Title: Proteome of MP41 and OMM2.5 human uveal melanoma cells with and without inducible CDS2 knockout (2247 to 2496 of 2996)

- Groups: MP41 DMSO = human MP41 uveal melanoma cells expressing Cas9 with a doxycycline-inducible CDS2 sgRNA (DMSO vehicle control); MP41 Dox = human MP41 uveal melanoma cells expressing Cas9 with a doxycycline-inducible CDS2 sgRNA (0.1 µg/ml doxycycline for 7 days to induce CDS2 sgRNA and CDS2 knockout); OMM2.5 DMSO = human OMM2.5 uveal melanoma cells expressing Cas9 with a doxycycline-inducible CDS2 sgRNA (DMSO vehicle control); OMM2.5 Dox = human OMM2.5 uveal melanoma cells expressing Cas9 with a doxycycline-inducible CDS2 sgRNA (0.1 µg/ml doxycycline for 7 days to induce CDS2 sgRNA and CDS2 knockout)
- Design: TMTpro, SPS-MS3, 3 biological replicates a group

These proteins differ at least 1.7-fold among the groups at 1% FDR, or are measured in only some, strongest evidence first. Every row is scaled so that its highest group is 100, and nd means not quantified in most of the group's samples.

Gene	Accession	MP41 DMSO	MP41 Dox	OMM2.5 DMSO	OMM2.5 Dox
MARK2	Q7KZI7	100	100	69	55
UPF3A	Q9H1J1	46	37	100	93
CTH	P32929	43	100	53	94
MRPS9	P82933	68	55	100	87
MIER2	Q8N344	95	100	63	51
LIG1	P18858	100	83	93	47
PGAM1	P18669	100	91	41	52
RBM41	Q96IZ5	100	85	70	47
MSL1	Q68DK7	100	99	67	48
ZNF592	Q92610	100	90	66	53
BRIP1	Q9BX63	80	74	100	46
COA7	Q96BR5	50	39	84	100
PELP1	Q8IZL8	57	61	87	100
PIGO	Q8TEQ8	59	52	91	100
MPDU1	O75352	53	55	83	100
ATR	Q13535	57	52	100	94
HEXB	P07686	90	100	46	65
RNF145	Q96MT1	91	100	44	57
RAB33B	Q9H082	77	100	52	95
FAM177A1	Q8N128	47	71	51	100
ATP1B3	P54709	100	92	47	53
LEMD3	Q9Y2U8	88	100	53	59
COQ3	Q9NZJ6	100	97	52	57
MTF2	Q9Y483	100	95	76	47
SLC25A12	O75746	57	61	83	100
CPT1A	P50416	51	54	80	100
MFN1	Q8IWA4	100	81	69	49
EIF1AD	Q8N9N8	38	55	57	100
DOCK11	Q5JSL3	51	61	100	100
SPCS2	Q15005	98	100	53	72
BLMH	Q13867	100	57	74	33
TMEM192	Q8IY95	52	50	84	100
UQCRC1	P31930	50	48	78	100
INPP1	P49441	96	100	54	62
PIGG	Q5H8A4	62	55	95	100
REV3L	O60673	100	95	82	46
ITPRID2	P28290	61	55	100	82
NFXL1	Q6ZNB6	53	61	84	100
VAV2	P52735	54	55	100	94
TARS3	A2RTX5	96	100	55	58
TTF2	Q9UNY4	100	94	62	53
TMTC3	Q6ZXV5	100	88	59	54
R3HCC1	Q9Y3T6	93	100	48	47
ARL6IP6	Q8N6S5	93	100	57	48
HSD17B11	Q8NBQ5	60	48	100	81
SC5D	O75845	50	46	82	100
ARHGAP32	A7KAX9	56	51	100	74
IMPDH2	P12268	57	45	100	63
NAB2	Q15742	100	95	45	63
FBXO9	Q9UK97	99	100	61	50
STX5	Q13190	86	100	48	71
PLIN2	Q99541	51	100	52	33
ARFIP2	P53365	50	51	82	100
SFXN4	Q6P4A7	42	46	69	100
UBE2G2	P60604	98	100	52	58
ARCN1	P48444	53	59	77	100
ANAPC2	Q9UJX6	56	56	100	90
ZMIZ1	Q9ULJ6	47	47	100	69
GTF2E2	P29084	100	94	69	57
SSH2	Q76I76	99	100	69	55
CRELD2	Q6UXH1	87	100	51	48
TMED8	Q6PL24	100	84	55	49
FBXO45	P0C2W1	100	91	51	35
RRAGD	Q9NQL2	100	95	57	55
TSPAN9	O75954	88	100	50	76
WASHC2A	Q641Q2	52	59	93	100
LAMTOR3	Q9UHA4	56	72	42	100
EVL	Q9UI08	89	100	58	56
RB1CC1	Q8TDY2	90	100	59	54
CWC22	Q9HCG8	52	56	100	85
ZWILCH	Q9H900	96	100	78	54
NR4A1	P22736	52	48	93	100
UQCRFS1	P47985	57	44	100	56
ATXN2	Q99700	100	98	55	58
ADPRS	Q9NX46	97	100	54	63
NOMO3	P69849	60	56	100	98
ITGAV	P06756	58	52	100	84
CEP76	Q8TAP6	100	82	70	49
FANCG	O15287	48	50	100	50
CNDP2	Q96KP4	95	100	49	53
UNG	P13051	100	85	78	48
PYGB	P11216	52	56	75	100
FNIP1	Q8TF40	100	93	61	55
SIMC1	Q8NDZ2	100	76	61	45
IMPDH1	P20839	59	47	100	95
CHMP2B	Q9UQN3	99	100	61	56
CBX2	Q14781	90	89	100	50
SEC22B	O75396	88	100	50	71
TRIM4	Q9C037	51	52	100	95
PPP1R12C	Q9BZL4	94	100	55	56
CWC27	Q6UX04	68	49	100	70
CEP63	Q96MT8	91	100	57	59
MTIF2	P46199	57	59	81	100
XPNPEP1	Q9NQW7	100	99	48	52
HIRA	P54198	100	91	66	53
NDUFS4	O43181	50	44	81	100
DHRS11	Q6UWP2	55	52	87	100
ATP6V1D	Q9Y5K8	95	100	52	42
TRIM39	Q9HCM9	82	100	46	50
POLD4	Q9HCU8	34	44	77	100
TSNAX	Q99598	41	48	93	100
HDGFL2	Q7Z4V5	47	50	99	100
HLCS	P50747	54	62	77	100
CMAS	Q8NFW8	100	89	53	84
ADK	P55263	48	54	85	100
GMPPB	Q9Y5P6	96	100	53	54
ARNT	P27540	100	99	65	54
C14orf119	Q9NWQ9	56	52	86	100
TAB1	Q15750	100	97	63	57
RXRB	P28702	96	100	65	56
LETM1	O95202	50	48	84	100
GOSR2	O14653	48	51	60	100
SEPTIN7	Q16181	95	100	58	58
ITGA7	Q13683	100	82	50	47
RAB4B	P61018	49	58	64	100
RIPOR1	Q6ZS17	100	95	56	54
SLC39A10	Q9ULF5	58	50	100	69
ZNF148	Q9UQR1	100	94	73	58
CLIP1	P30622	97	100	49	60
KIN	O60870	99	100	72	56
CORO1B	Q9BR76	57	56	93	100
SAMD4A	Q9UPU9	100	94	57	48
HGSNAT	Q68CP4	51	56	97	100
RUSF1	Q96GQ5	58	54	84	100
DAPK3	O43293	100	97	75	53
BCL9L	Q86UU0	56	54	100	92
CTBS	Q01459	70	100	44	77
FAM83D	Q9H4H8	60	57	100	45
RNF40	O75150	100	89	75	53
ADCY9	O60503	99	100	74	49
PDPK1	O15530	94	100	54	61
PSAP	P07602	52	72	55	100
GOT2	P00505	100	83	51	48
SURF4	O15260	49	55	79	100
CTDSP1	Q9GZU7	60	57	100	82
BLOC1S3	Q6QNY0	51	59	86	100
BCL2L12	Q9HB09	100	74	71	45
TMEM219	Q86XT9	49	50	86	100
FHL3	Q13643	56	45	67	100
ZHX1	Q9UKY1	53	60	100	65
LENG1	Q96BZ8	100	93	60	55
NRDE2	Q9H7Z3	48	51	100	88
SLC25A23	Q9BV35	53	48	100	88
SAT2	Q96F10	85	100	41	52
ABCB6	Q9NP58	57	62	97	100
HOOK2	Q96ED9	61	57	100	96
GNAI3	P08754	100	92	55	54
CPNE3	O75131	54	57	100	98
C1orf43	Q9BWL3	88	100	55	53
RPS19BP1	Q86WX3	56	61	100	97
ATF7	P17544	100	87	61	53
GRN	P28799	75	100	41	62
TUBGCP3	Q96CW5	54	56	100	83
SMARCD2	Q92925	100	84	67	52
UBXN6	Q9BZV1	56	66	96	100
DPP3	Q9NY33	57	58	87	100
HDAC4	P56524	45	46	100	63
SFXN3	Q9BWM7	99	100	48	76
FER	P16591	96	100	57	49
RAB9A	P51151	48	56	76	100
ZDHHC5	Q9C0B5	100	100	66	54
MACO1	Q8N5G2	100	89	60	56
XRCC5	P13010	56	58	100	96
IDH3A	P50213	100	95	54	78
TMEM165	Q9HC07	56	62	100	92
TAB3	Q8N5C8	98	100	66	52
NDUFA2	O43678	51	47	83	100
BCL7A	Q4VC05	100	91	59	50
TWNK	Q96RR1	57	52	85	100
RBFA	Q8N0V3	66	55	100	94
FAM234B	A2RU67	100	80	82	49
CUX1	P39880	60	50	100	66
NBR1	Q14596	55	69	78	100
SORBS1	Q9BX66	52	54	100	73
CDC42BPA	Q5VT25	52	64	92	100
TRIM24	O15164	100	93	67	54
PSMA4	P25789	83	45	100	32
CNTNAP1	P78357	53	69	78	100
PCNP	Q8WW12	100	96	60	57
ZFAND6	Q6FIF0	100	96	72	55
GPR143	P51810	50	55	65	100
IDI1	Q13907	41	72	50	100
TOMM40L	Q969M1	56	65	92	100
RNF141	Q8WVD5	74	100	47	46
VPS26B	Q4G0F5	57	60	100	99
STRN	O43815	100	93	59	56
PHF8	Q9UPP1	50	49	79	100
NDUFV3	P56181	40	43	79	100
CCDC71L	Q8N9Z2	84	100	47	78
SLC38A2	Q96QD8	46	56	65	100
SHROOM4	Q9ULL8	52	60	100	93
RAP1GDS1	P52306	57	59	95	100
VTI1A	Q96AJ9	47	46	92	100
NDUFAF5	Q5TEU4	100	89	50	72
GNL3L	Q9NVN8	100	96	54	56
ATPAF2	Q8N5M1	69	53	93	100
RNASEL	Q05823	56	62	100	96
UMAD1	C9J7I0	96	100	61	49
EZR	P15311	100	100	60	48
BMS1	Q14692	57	62	95	100
COA6	Q5JTJ3	39	42	67	100
BCL9	O00512	77	43	90	100
UFC1	Q9Y3C8	56	59	100	94
OTUB2	Q96DC9	46	52	100	88
RETREG2	Q8NC44	52	55	64	100
CEP162	Q5TB80	100	98	67	51
KIFBP	Q96EK5	56	63	100	90
ACP2	P11117	50	57	70	100
HMGN4	O00479	89	100	52	72
CCNL1	Q9UK58	55	52	100	95
LCMT1	Q9UIC8	100	99	54	83
HEBP1	Q9NRV9	95	100	47	57
DNMT1	P26358	94	79	100	54
CYP51A1	Q16850	66	100	43	75
TCEA3	O75764	100	93	58	50
IGFBP2	P18065	53	50	100	85
RRP15	Q9Y3B9	50	56	91	100
NIT1	Q86X76	57	48	100	90
ATG2B	Q96BY7	87	100	62	57
MAN1B1	Q9UKM7	55	70	66	100
ZBED1	O96006	100	94	84	49
TMLHE	Q9NVH6	54	62	78	100
UTP23	Q9BRU9	54	66	94	100
TBC1D20	Q96BZ9	87	57	100	75
NPM1	P06748	97	100	54	64
GAS7	O60861	41	46	100	82
GXYLT1	Q4G148	92	100	55	73
SZT2	Q5T011	57	71	88	100
STK3	Q13188	53	57	98	100
TRMT12	Q53H54	57	59	100	72
RECQL5	O94762	58	62	91	100
MDC1	Q14676	100	90	82	50
FSAF1	Q8NDD1	58	58	100	89
ADAT3	Q96EY9	52	49	82	100
NAGLU	P54802	55	67	81	100
SBNO1	A3KN83	100	83	79	57
GUK1	Q16774	55	63	95	100
MTMR6	Q9Y217	100	92	67	53
PIP4P1	Q86T03	54	59	70	100
PDHA1	P08559	55	61	76	100
MAGOHB	Q96A72	100	99	56	64
ARPC1B	O15143	54	57	93	100
NR1H2	P55055	53	75	100	77
IL17RA	Q96F46	100	76	61	49
SMARCAL1	Q9NZC9	62	53	100	90
BRF1	Q92994	100	98	69	54
IQGAP3	Q86VI3	76	83	100	48
SHOC2	Q9UQ13	56	58	100	78
APP	P05067	66	80	52	100
RAB3GAP2	Q9H2M9	58	64	85	100